== Metabolite levels in Saccharomyces cerevisiae wild-type and mct1 deletion cells with or without CTP1 overexpression, in glucose and after a shift to raffinose ==

Mct1 is the malonyl-CoA:ACP transferase of the yeast mitochondrial fatty acid synthesis pathway, and losing it impairs respiration. Ctp1 is the mitochondrial inner-membrane citrate (tricarboxylate) transporter. Diploid BY4743 wild-type and mct1 deletion strains carrying either an empty vector or a CTP1 overexpression vector were grown to saturation in synthetic complete glucose medium. They were then moved to minimal medium with raffinose, which forces greater reliance on mitochondria, and harvested during growth about 8 hours later.

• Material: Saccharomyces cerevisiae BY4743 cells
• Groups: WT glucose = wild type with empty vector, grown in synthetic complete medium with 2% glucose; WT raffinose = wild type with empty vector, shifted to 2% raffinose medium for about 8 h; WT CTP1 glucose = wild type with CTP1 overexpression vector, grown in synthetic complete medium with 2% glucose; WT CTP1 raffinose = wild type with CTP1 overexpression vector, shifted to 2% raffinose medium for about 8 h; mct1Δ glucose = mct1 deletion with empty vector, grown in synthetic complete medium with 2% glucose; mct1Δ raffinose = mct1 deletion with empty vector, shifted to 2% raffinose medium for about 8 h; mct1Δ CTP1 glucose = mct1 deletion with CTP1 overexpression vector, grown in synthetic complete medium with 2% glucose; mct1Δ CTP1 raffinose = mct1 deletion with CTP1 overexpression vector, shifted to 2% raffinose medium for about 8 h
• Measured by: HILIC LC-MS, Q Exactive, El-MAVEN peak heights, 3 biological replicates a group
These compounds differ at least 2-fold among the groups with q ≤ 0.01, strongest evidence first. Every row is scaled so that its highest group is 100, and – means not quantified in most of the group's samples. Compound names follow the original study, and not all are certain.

metabolite,WT glucose,WT raffinose,WT CTP1 glucose,WT CTP1 raffinose,mct1Δ glucose,mct1Δ raffinose,mct1Δ CTP1 glucose,mct1Δ CTP1 raffinose
Mannose or Fructose,6,94,5,94,5,100,5,89
Glucose,6,83,5,94,5,100,5,89
2-Oxoglutaric acid,52,9,76,13,100,14,57,5
Adenosine,21,85,17,64,12,100,14,37
ATP,83,37,72,28,100,12,83,49
Glutathione disulfide,100,25,62,16,77,16,46,17
Malic acid,14,42,20,42,35,94,19,100
Coenzyme A,100,50,68,30,88,18,65,15
Succinic acid,26,21,21,19,37,100,17,42
Adenine,54,53,89,68,12,56,100,92
Citric acid,52,26,74,37,87,74,100,96
Pyruvic acid,100,44,77,47,75,41,92,36
Valine,60,26,75,31,100,40,51,32
"Fructose 1,6-bisphosphate",100,50,86,43,93,39,61,50
Fumaric acid,60,47,62,62,77,100,52,88

Succinate and fumarate are highest in mct1 deletion cells after the raffinose shift, and malate is highest in mct1 deletion cells after the shift with or without CTP1 overexpression; succinate is lower when CTP1 is overexpressed. Fructose/mannose, glucose and adenosine are much higher in raffinose-shifted cells, and the fructose signal may partly reflect fructose released from raffinose in the medium. The glucose samples come from cultures grown to saturation rather than during active growth, so glucose-versus-raffinose differences also reflect growth phase.